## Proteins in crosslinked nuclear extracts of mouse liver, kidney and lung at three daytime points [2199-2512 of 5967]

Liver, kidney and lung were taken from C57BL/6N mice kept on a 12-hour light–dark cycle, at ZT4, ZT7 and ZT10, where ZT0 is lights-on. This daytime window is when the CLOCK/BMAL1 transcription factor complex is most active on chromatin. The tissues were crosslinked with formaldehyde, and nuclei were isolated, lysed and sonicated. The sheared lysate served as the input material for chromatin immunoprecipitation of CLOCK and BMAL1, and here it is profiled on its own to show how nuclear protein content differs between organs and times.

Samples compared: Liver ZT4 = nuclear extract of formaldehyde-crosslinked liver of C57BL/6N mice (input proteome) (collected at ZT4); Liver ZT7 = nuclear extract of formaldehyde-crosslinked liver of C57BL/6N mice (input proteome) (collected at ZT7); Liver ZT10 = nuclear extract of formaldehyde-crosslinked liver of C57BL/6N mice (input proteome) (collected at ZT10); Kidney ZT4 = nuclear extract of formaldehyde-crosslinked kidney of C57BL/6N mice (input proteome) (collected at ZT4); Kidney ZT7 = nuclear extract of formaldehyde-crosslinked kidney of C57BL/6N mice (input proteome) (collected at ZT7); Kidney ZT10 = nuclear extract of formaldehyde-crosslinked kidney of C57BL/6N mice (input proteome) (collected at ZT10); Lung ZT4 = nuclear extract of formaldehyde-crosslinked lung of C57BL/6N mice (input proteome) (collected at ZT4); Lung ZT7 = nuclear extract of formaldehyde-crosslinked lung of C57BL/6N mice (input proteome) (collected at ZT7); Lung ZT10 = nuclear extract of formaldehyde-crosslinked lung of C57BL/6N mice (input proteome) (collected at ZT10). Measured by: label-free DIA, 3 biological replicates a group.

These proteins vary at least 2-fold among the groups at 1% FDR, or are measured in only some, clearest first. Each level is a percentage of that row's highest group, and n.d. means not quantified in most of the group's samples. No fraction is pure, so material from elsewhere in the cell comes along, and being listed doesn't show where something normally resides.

gene	accession	Liver ZT4	Liver ZT7	Liver ZT10	Kidney ZT4	Kidney ZT7	Kidney ZT10	Lung ZT4	Lung ZT7	Lung ZT10
Dync1li1	Q8R1Q8	33	47	38	90	100	86	86	73	89
Igkv10-96	A0A140T8M1	23	14	22	100	16	12	69	36	32
Ncln	Q8VCM8	77	100	54	71	60	61	27	27	24
Lamb3	Q61087	8	n.d.	n.d.	n.d.	3	n.d.	46	17	100
Mrtfb	P59759	49	51	46	36	40	18	74	95	100
Znrf2	Q71FD5	43	44	31	100	66	35	18	15	15
Srrm1	Q52KI8	99	90	49	66	100	26	36	32	67
Mob4	Q6PEB6	26	38	35	70	52	54	100	99	88
Ap1s3	Q7TN05	n.d.	7	n.d.	21	44	68	65	71	100
Alad	P10518	48	27	100	35	24	51	22	38	22
Phactr2	B1AVP0	n.d.	17	10	69	53	32	76	75	100
Cpn2	Q9DBB9	43	39	29	52	23	15	67	100	44
Appl1	Q8K3H0	26	31	36	55	73	60	99	100	98
Cygb	Q9CX80	22	24	32	75	73	37	97	100	58
Zc3h14	Q8BJ05	76	100	35	55	61	33	21	19	24
Rsl1d1	Q8BVY0	75	100	54	22	31	22	16	11	24
Ccdc47	Q9D024	83	100	61	55	44	34	23	22	24
Mup18/Mup6/Mup11	A2BIM8	17	100	29	17	23	10	n.d.	n.d.	n.d.
Eif1a	Q60872	42	100	51	34	20	14	12	7	10
Agfg2	Q80WC7	85	100	99	84	77	60	33	26	29
Lrrc8c	Q8R502	n.d.	30	n.d.	n.d.	10	16	70	88	100
Naa16	Q9DBB4	61	77	100	22	29	36	33	19	20
Rars2	Q3U186	22	19	31	40	46	100	15	16	15
Pex11b	Q9Z210	34	54	54	38	78	100	22	22	16
Mmaa	Q8C7H1	100	95	99	92	91	100	33	38	30
Pawr	Q925B0	20	23	18	100	98	45	45	50	52
Myorg	Q69ZQ1	82	57	67	100	89	70	38	33	27
Ndufs6	P52503	63	12	40	100	68	61	29	29	22
Tmod3	Q9JHJ0	29	30	16	67	56	26	84	100	82
Ctsb	P10605	75	54	80	100	52	29	28	21	18
Pglyrp2	Q8VCS0	19	21	18	26	24	12	94	100	56
Tpk1	Q9R0M5	28	29	33	100	42	89	14	32	14
Rpl27	P61358	41	100	70	22	27	33	13	10	18
Pnp	P23492	31	17	58	24	31	34	56	100	50
Ptgr3	Q8BGC4	63	57	100	35	41	69	21	26	17
Dok1	P97465	11	n.d.	n.d.	n.d.	18	11	78	100	98
Gfod2	Q9CYH5	n.d.	n.d.	n.d.	21	22	35	98	100	99
Pccb	Q99MN9	40	28	65	39	45	100	14	15	13
Kank1	E9Q238	79	100	73	59	78	45	20	21	26
Abcb8	Q9CXJ4	15	15	31	26	36	100	15	18	14
Slc6a18	O88576	n.d.	n.d.	n.d.	9	11	100	n.d.	n.d.	n.d.
Pdlim4	P70271	22	17	22	76	100	36	51	47	56
Erlin1	Q91X78	29	22	25	76	60	100	36	39	24
Zc3h18	Q0P678	100	76	53	42	65	27	32	28	41
Timm44	O35857	100	63	93	60	47	76	35	32	29
Flii	Q9JJ28	37	46	46	22	26	38	83	86	100
Irf6	P97431	85	92	100	69	70	61	54	28	26
Eif4e3	Q9DBB5	22	18	40	50	45	29	99	100	72
Prkar1b	P12849	n.d.	n.d.	n.d.	n.d.	n.d.	14	100	89	71
Grap	Q9CX99	n.d.	12	n.d.	23	21	21	71	100	77
Nr3c1	P06537	100	39	60	22	37	24	58	68	62
Tfg	Q9Z1A1	19	16	27	100	48	32	48	41	32
Tpm3	P21107	27	27	14	100	77	23	84	89	83
Gsta5	E9Q6L7	8	n.d.	16	90	14	100	n.d.	n.d.	n.d.
Rap1gds1	E9Q912	23	22	37	46	65	47	100	95	77
Slc25a11	Q9CR62	24	66	32	38	43	100	15	15	13
Padi2	Q08642	71	100	56	16	18	48	22	22	21
Mrps17	Q9CQE3	50	66	86	74	62	100	16	17	18
Paqr9	Q6TCG2	22	100	35	4	4	26	n.d.	n.d.	n.d.
Dmxl1	Q6PNC0	14	18	22	38	49	100	21	21	29
Ntaq1	Q80WB5	34	27	47	30	20	27	100	98	52
Arhgap32	Q811P8	20	29	17	78	100	87	42	37	48
Hook1	Q8BIL5	49	69	54	73	100	99	26	23	29
Slc22a19	Q8VCA0	81	100	92	n.d.	12	90	40	n.d.	n.d.
Atxn2	O70305	85	98	100	73	76	52	32	37	31
Cstf1	Q99LC2	81	100	51	47	53	50	35	25	29
Lin7a	Q8JZS0	100	81	59	43	24	26	n.d.	n.d.	n.d.
Fam83h	Q148V8	83	100	60	28	38	36	27	27	27
Prr15	Q9D1T5	n.d.	n.d.	n.d.	100	78	50	16	25	21
Cebpb	P28033	82	100	54	15	19	n.d.	48	45	49
Ppp1r7	Q3UM45	23	15	29	47	39	26	66	100	44
Ociad1	Q9CRD0	87	54	100	73	52	54	35	34	24
Mcpt4	P21812	n.d.	14	20	92	48	85	100	39	54
Nipsnap3b	Q9CQE1	51	68	100	16	14	69	31	45	29
Lrrc57	Q9D1G5	29	25	29	39	33	32	100	97	75
Pnpo	Q91XF0	82	32	100	58	36	26	17	27	21
Kdsr	Q6GV12	25	20	38	11	16	48	100	92	100
Flot2	Q60634	31	36	36	22	26	24	96	81	100
Tmcc3	Q8R310	18	15	18	25	19	18	80	74	100
Rapgef4	Q9EQZ6	58	97	100	n.d.	26	n.d.	n.d.	10	21
Acmsd	Q8R519	18	32	30	60	100	79	n.d.	n.d.	n.d.
Crlf3	Q9Z2L7	24	21	24	25	24	20	95	100	59
Mug1	P28665	52	57	84	39	33	20	74	100	42
Coq10b	Q3THF9	18	26	30	59	53	100	32	28	28
Tprg1l	Q9DBS2	31	24	34	22	20	46	82	85	100
Iscu	Q9D7P6	48	28	40	100	80	53	26	29	15
Cnpy4	Q8BQ47	16	14	12	59	36	19	67	100	44
Afm	O89020	22	17	30	83	39	30	88	100	46
Pcdh18	Q8VHR0	54	38	27	12	n.d.	n.d.	71	71	100
Dlgap4	B1AZP2	23	25	23	45	41	21	83	100	85
Fbxl15	Q91W61	36	47	43	100	90	72	17	25	20
Por	P37040	83	37	100	20	19	43	42	57	49
Ddrgk1	Q80WW9	100	81	62	37	29	18	24	30	26
Mrpl44	Q9CY73	74	54	95	80	72	100	27	28	27
Shroom1	Q5SX79	100	98	66	n.d.	10	n.d.	n.d.	n.d.	11
Srl	Q7TQ48	2	n.d.	10	n.d.	n.d.	n.d.	100	21	38
Parl	Q5XJY4	62	46	98	25	38	100	29	21	19
Sirt5	Q8K2C6	94	100	94	100	94	86	34	36	31
Cebpz	P53569	51	100	50	23	28	19	9	n.d.	12
Ttc39c	Q8VE09	23	100	60	10	11	15	n.d.	n.d.	n.d.
Erc1	Q99MI1	84	100	60	40	54	25	41	33	54
Bst1	Q64277	n.d.	n.d.	n.d.	83	27	15	100	98	58
Aida	Q8C4Q6	n.d.	26	17	30	28	35	94	100	91
Tecpr1	Q80VP0	n.d.	38	n.d.	17	15	31	73	73	100
Ddc	O88533	12	23	31	31	19	100	n.d.	n.d.	n.d.
Parp4	E9PYK3	26	24	43	20	25	47	79	77	100
Inpp5d	Q9ES52	25	21	30	31	18	28	87	80	100
Rtn4ip1	Q924D0	46	41	68	50	61	100	15	13	23
Gtpbp10	Q8K013	51	34	56	70	77	100	18	25	21
Mtrf1	Q8K126	96	68	100	65	59	78	21	n.d.	n.d.
Pafah1b2	Q61206	14	24	16	39	40	18	41	100	41
Lmcd1	Q8VEE1	n.d.	n.d.	23	89	100	55	93	88	77
Clec14a	Q8VCP9	n.d.	n.d.	n.d.	15	8	18	97	100	87
Tacc2	A0A140LHH8	31	25	n.d.	72	63	18	96	100	85
Cpne3	Q8BT60	41	53	62	16	16	37	72	100	79
Prkdc	P97313	100	23	n.d.	n.d.	25	44	18	10	20
Adh5	P28474	32	20	100	11	11	44	19	27	13
Ces2c	Q91WG0	76	100	66	59	85	41	n.d.	20	n.d.
Slc9a6	A1L3P4	n.d.	30	20	35	27	51	57	100	74
Hck	P08103	n.d.	16	12	n.d.	n.d.	n.d.	90	85	100
Cars1	Q9ER72	100	87	96	32	32	38	42	45	37
Rpl30	P62889	34	100	54	22	21	44	12	11	14
Wipf3	P0C7L0	30	25	50	23	n.d.	10	100	95	87
Rpl21	O09167	44	100	79	22	30	43	15	13	19
Idi1	P58044	79	49	100	34	45	19	21	30	17
Sts	P50427	95	74	95	20	46	19	90	100	87
Itgb6	Q9Z0T9	n.d.	n.d.	n.d.	36	24	26	93	100	68
Nifk	Q91VE6	83	100	72	31	44	29	26	12	30
Ndufab1	Q9CR21	47	13	32	100	73	57	23	23	18
Slk	O54988	32	30	32	45	47	42	94	100	92
Memo1	Q91VH6	70	100	66	55	50	47	31	36	22
Cdk17	Q8K0D0	29	36	42	22	20	45	100	97	94
Zhx3	Q8C0Q2	100	98	55	42	67	38	29	25	29
Trappc2l	Q9JME7	18	29	30	57	66	81	100	75	82
Dhrs11	Q3U0B3	46	20	68	30	33	36	65	100	65
Prkar1a	Q9DBC7	25	31	30	37	28	26	98	100	81
Adprh	P54923	18	21	33	69	63	43	80	100	74
Ca2	P00920	17	15	29	89	64	67	56	100	58
Abi1	Q8CBW3	26	34	26	78	71	39	84	86	100
Ptges2	Q8BWM0	53	28	41	100	69	75	32	21	20
Opa1	P58281	86	29	71	85	72	100	46	48	43
Nktr	P30415	73	80	42	54	100	19	29	33	65
Slc44a1	Q6X893	11	25	21	25	22	43	95	91	100
Lars2	Q8VDC0	28	26	37	53	70	100	23	19	16
Naxe	Q8K4Z3	39	15	45	53	38	62	57	100	40
Garre1	Q8C5X1	n.d.	24	n.d.	19	23	22	81	66	100
Me3	Q8BMF3	n.d.	n.d.	n.d.	42	41	100	10	11	n.d.
Ndel1	Q9ERR1	52	11	36	100	76	30	65	22	62
H6pd	Q8CFX1	60	43	69	19	22	36	59	100	55
Rpl32	P62911	44	100	88	26	33	49	16	16	24
Mterf3	Q8R3J4	16	n.d.	25	47	34	61	n.d.	100	75
Slc6a20b	O88575	n.d.	n.d.	n.d.	11	10	100	n.d.	n.d.	n.d.
Mrps5	Q99N87	50	41	78	48	46	100	11	14	23
Timp3	P39876	n.d.	n.d.	n.d.	27	19	38	61	87	100
Ddi2	A2ADY9	57	52	100	25	28	27	28	29	27
Sucla2	Q9Z2I9	53	35	88	59	65	100	26	23	19
Acot3	Q9QYR7	90	37	100	39	28	40	12	20	n.d.
Snx12	O70493	16	20	27	100	94	45	43	37	25
Ndufaf5	A2APY7	33	23	53	100	69	83	19	24	18
Ptgr2	Q8VDQ1	37	23	54	89	100	60	35	45	24
Slc38a4	Q8R1S9	56	49	100	25	23	n.d.	16	13	7
Eps8l1	Q8R5F8	n.d.	n.d.	n.d.	24	31	32	85	100	97
Smarcd1	Q61466	36	37	23	84	100	80	70	60	74
Eef1a2	P62631	16	25	30	6	n.d.	6	100	14	28
Aldh16a1	Q571I9	72	76	100	33	47	66	24	23	18
Dennd5b	A2RSQ0	67	71	100	14	25	57	37	36	46
Slc25a20	Q9Z2Z6	52	68	100	16	27	44	14	17	13
Trappc6b	Q9D289	27	38	39	74	73	87	97	96	100
Ttc38	A3KMP2	49	48	100	27	31	39	26	48	21
Pdk3	Q922H2	n.d.	n.d.	n.d.	95	76	100	33	43	28
Ahctf1	Q8CJF7	98	100	61	84	84	57	34	25	44
Immt	Q8CAQ8	64	29	56	77	78	100	32	29	31
Cdh11	P55288	n.d.	23	n.d.	55	37	19	100	99	93
Gtpbp8	Q9CY28	75	76	95	72	79	100	37	41	19
Rab1a	P62821	31	29	25	81	41	100	56	98	45
Rpl18	P35980	39	100	56	18	18	29	10	11	19
Rap1gap	A2ALS5	n.d.	n.d.	n.d.	63	69	100	26	28	23
Il6st	Q00560	45	52	49	26	28	24	81	95	100
Rtn3	Q9ES97	20	22	33	51	70	99	100	99	77
Larp4b	Q6A0A2	100	83	70	58	71	25	36	28	38
Zc2hc1a	Q8BJH1	n.d.	n.d.	n.d.	41	44	34	91	95	100
Fkbp3	Q62446	84	84	53	100	74	36	21	22	15
Robo4	Q8C310	n.d.	14	n.d.	47	40	n.d.	100	89	89
Mpeg1	A1L314	35	81	45	n.d.	n.d.	18	94	100	78
Hemk2	Q6SKR2	19	22	29	100	88	45	29	35	21
Slc25a10	Q9QZD8	38	37	51	41	54	100	13	14	13
Ppp1r18	Q8BQ30	23	34	24	38	39	25	85	85	100
Ampd3	O08739	n.d.	36	13	30	36	80	92	100	92
Rpl9	P51410	37	100	52	18	20	47	14	13	15
Mrpl40	Q9Z2Q5	89	33	75	100	74	51	19	22	26
Nop14	Q8R3N1	52	100	51	24	28	23	11	n.d.	21
Mcf2l	Q64096	n.d.	n.d.	n.d.	18	25	31	74	68	100
Gclm	O09172	48	45	69	85	100	60	24	31	25
Mrpl41	Q9CQN7	66	33	53	100	66	48	20	17	18
Brk1	Q91VR8	20	25	19	77	65	36	81	100	77
Ncbp2as2	A0A0J9YTR2	39	28	21	100	87	45	23	23	16
Kif5b	Q61768	33	35	37	65	85	77	98	100	95
Gadd45gip1	Q9CR59	70	35	40	100	66	45	17	17	18
Flot1	O08917	34	34	39	29	30	35	100	96	95
Chia	Q91XA9	18	n.d.	n.d.	52	24	31	85	96	100
Rrs1	Q9CYH6	100	83	48	56	70	36	16	18	29
RtcA	Q9D7H3	22	39	27	51	71	100	65	60	63
Srrm2	Q8BTI8	100	87	44	50	70	35	28	26	39
Iqsec1	Q8R0S2	33	32	29	31	41	28	69	71	100
Rcc1l	Q9CYF5	49	55	100	27	33	86	n.d.	12	12
Anxa9	Q9JHQ0	n.d.	n.d.	n.d.	50	31	30	100	97	86
Naglu	O88325	77	90	100	49	47	78	29	36	31
Foxred1	Q3TQB2	48	39	54	45	47	100	16	17	n.d.
Dync2i1	Q8C761	n.d.	n.d.	n.d.	96	100	47	13	n.d.	n.d.
Mpi	Q924M7	17	15	41	37	62	82	67	100	53
Rbm27	Q5SFM8	100	100	54	72	91	46	31	28	42
Trpv4	Q9EPK8	100	44	29	29	32	30	15	14	18
Aatf	Q9JKX4	72	100	33	74	63	12	15	12	30
Myo9a	Q8C170	15	n.d.	n.d.	29	44	65	79	67	100
Afdn	Q9QZQ1	51	59	38	32	41	32	74	66	100
Heca	Q3V1N5	40	48	43	20	20	32	68	65	100
Afmid	Q8K4H1	73	73	100	38	26	21	n.d.	n.d.	n.d.
Rps10	P63325	72	100	63	49	41	29	23	23	23
Pno1	Q9CPS7	n.d.	100	n.d.	32	36	61	22	13	24
Wdr1	O88342	20	23	31	28	31	62	78	100	82
Zfp638	A0A0N4SV80	92	100	56	63	77	54	35	25	41
Pcdhac2	Q91Y09	n.d.	n.d.	n.d.	n.d.	22	n.d.	94	82	100
Slc22a8	O88909	21	17	12	45	37	100	33	27	29
Xrcc6	P23475	64	71	72	55	68	100	32	26	25
Stk26	Q99JT2	n.d.	n.d.	n.d.	28	37	31	100	100	78
Prkaca	P05132	19	25	37	13	20	36	68	73	100
Ncstn	P57716	34	23	29	38	30	47	70	100	89
Cpb2	Q9JHH6	32	60	53	54	19	n.d.	93	100	79
Zc3h13	E9Q784	84	73	41	64	100	53	43	26	54
Cox7c	P17665	91	22	31	60	51	100	20	27	14
Galnt3	P70419	n.d.	n.d.	n.d.	57	63	100	20	19	17
Fbln2	P37889	25	13	n.d.	30	30	28	86	66	100
Wdtc1	Q80ZK9	72	100	92	35	34	45	23	25	31
Mcm2	P97310	45	54	40	15	23	44	100	66	63
Arl6	O88848	n.d.	n.d.	n.d.	86	71	100	28	26	26
Rbp4	Q00724	38	34	48	100	64	53	26	28	15
Rpl26	P61255	45	100	76	19	22	29	13	13	22
Rbm15	Q0VBL3	89	100	52	56	67	52	37	29	46
Rpl27a	P14115	59	100	87	24	30	29	17	15	29
Smap1	Q91VZ6	26	31	29	100	75	49	59	69	55
Gdpgp1	Q3TLS3	20	36	28	28	29	29	69	100	41
Adamtsl5	D3Z689	n.d.	n.d.	n.d.	35	17	n.d.	94	46	100
Rcn1	Q05186	18	19	17	34	17	18	86	100	62
Lamc2	Q61092	n.d.	8	11	n.d.	n.d.	n.d.	68	35	100
Adpgk	Q8VDL4	51	44	41	30	26	41	94	100	81
Tmed3	Q78IS1	19	25	33	36	26	69	85	100	55
Numb	Q9QZS3	50	58	49	31	31	32	79	78	100
Foxp1	P58462	42	60	37	50	43	17	100	92	87
Ctif	Q6PEE2	76	100	61	28	29	28	26	27	31
Rack1	P68040	79	100	91	30	32	50	33	34	33
Nap1l1	P28656	19	24	31	73	76	23	100	96	76
Fn3krp	Q8K274	33	28	44	100	73	66	80	96	57
Hells	Q60848	19	n.d.	12	n.d.	9	14	100	28	34
Pfas	Q5SUR0	25	16	35	30	29	44	58	100	48
Mettl7a1	Q8C6B0	21	25	31	19	16	45	71	93	100
H1-1	P43275	66	63	26	34	50	28	100	91	91
Rab11fip5	Q8R361	44	15	32	100	85	65	19	22	22
Bag1	Q60739	19	40	20	94	82	52	62	100	56
Inpp5k	Q8C5L6	n.d.	16	n.d.	22	n.d.	52	95	100	98
Rab31	Q921E2	100	9	13	24	15	20	58	74	60
Atp8a1	P70704	n.d.	n.d.	n.d.	n.d.	n.d.	13	83	100	96
Slc14a1	Q8VHL0	n.d.	n.d.	n.d.	13	n.d.	n.d.	79	100	96
Rabggta	Q9JHK4	54	77	100	49	61	86	28	34	17
Lonp1	Q8CGK3	91	50	100	67	71	90	29	32	30
Epb41l5	Q8BGS1	21	35	28	29	35	50	77	79	100
Nhlrc2	Q8BZW8	28	31	44	35	40	45	90	100	67
Cd1d1	P11609	100	59	79	n.d.	n.d.	n.d.	27	24	15
Pofut2	Q8VHI3	n.d.	n.d.	20	20	14	36	59	100	63
Enpp4	Q8BTJ4	30	17	30	37	32	18	89	100	83
Mcm6	P97311	57	49	46	19	28	46	100	72	58
Pde6d	O55057	26	34	35	88	73	58	91	100	87
Lpcat1	Q3TFD2	n.d.	n.d.	n.d.	n.d.	n.d.	11	83	97	100
Col2a1	P28481	28	22	22	27	49	100	9	n.d.	n.d.
Spcs3	Q6ZWQ7	80	84	100	33	20	33	40	41	38
Lims2	Q91XD2	23	40	32	47	50	28	83	78	100
Mlec	Q6ZQI3	38	42	54	54	37	100	24	30	23
Galk2	Q68FH4	23	28	39	43	50	100	23	23	18
Klhl41	A2AUC9	n.d.	n.d.	n.d.	n.d.	n.d.	74	100	26	11
Oxa1l	Q8BGA9	65	29	67	45	37	100	21	23	21
Unc119b	Q8C4B4	22	25	24	100	85	79	63	75	41
Dgkz	Q80UP3	24	26	28	20	21	32	75	72	100
Dmd	P11531	41	55	45	36	40	27	82	63	100
Dock1	Q8BUR4	23	27	25	48	58	97	75	74	100
Sp100	O35892	66	41	45	35	65	27	71	50	100
Dera	Q91YP3	52	79	100	16	23	59	14	13	12
Gramd1b	Q80TI0	n.d.	n.d.	n.d.	43	33	100	15	12	6
Clip1	Q922J3	30	32	26	55	53	29	99	91	100
Adss1	P28650	57	37	100	29	20	43	99	56	53
Casp7	P97864	69	50	94	32	27	23	85	100	64
Calm3	P0DP28	23	25	19	52	39	21	97	100	83
Ifi30	Q9ESY9	n.d.	n.d.	11	20	19	n.d.	85	100	45
Prkcq	Q02111	n.d.	n.d.	42	22	19	24	60	63	100
Rpsa	P14206	70	100	72	40	35	25	29	30	28
Ell	O08856	81	100	57	28	21	21	23	24	35
Myom3	A2ABU4	n.d.	82	n.d.	n.d.	100	n.d.	32	n.d.	4
Rpl7a	P12970	49	100	78	18	23	36	12	12	24
Ppp1r12c	Q3UMT1	36	34	21	42	44	28	73	65	100
Dst	Q91ZU6	38	37	30	81	100	65	45	47	60
Cdr2l	A2A6T1	19	27	20	25	31	n.d.	84	88	100
Rnf10	Q3UIW5	83	92	100	n.d.	9	n.d.	n.d.	n.d.	n.d.
Cyp7b1	Q60991	6	100	16	23	28	5	n.d.	n.d.	n.d.
Rasal2	D3YUS5	26	33	34	30	37	27	80	69	100
Tbc1d23	Q8K0F1	12	14	38	47	34	100	71	60	49
Bicc1	Q99MQ1	n.d.	n.d.	n.d.	80	85	100	n.d.	17	n.d.
Mmab	Q9D273	100	73	89	94	65	53	30	35	23
Slc6a6	O35316	n.d.	11	n.d.	30	32	100	23	28	22
Gars1	Q9CZD3	35	22	67	33	41	80	82	100	65
Rps3	P62908	38	100	62	19	22	34	14	15	17
Col3a1	P08121	27	21	15	16	21	14	40	27	100
Ptcd3	Q14C51	65	47	100	61	62	93	23	24	27
Npm1	Q61937	100	56	37	63	62	16	34	32	33
Mrc1	Q61830	53	100	95	7	5	6	50	49	34
Igfbp5	Q07079	21	16	27	100	80	60	55	55	44
Atad1	Q9D5T0	83	56	98	64	70	100	29	27	28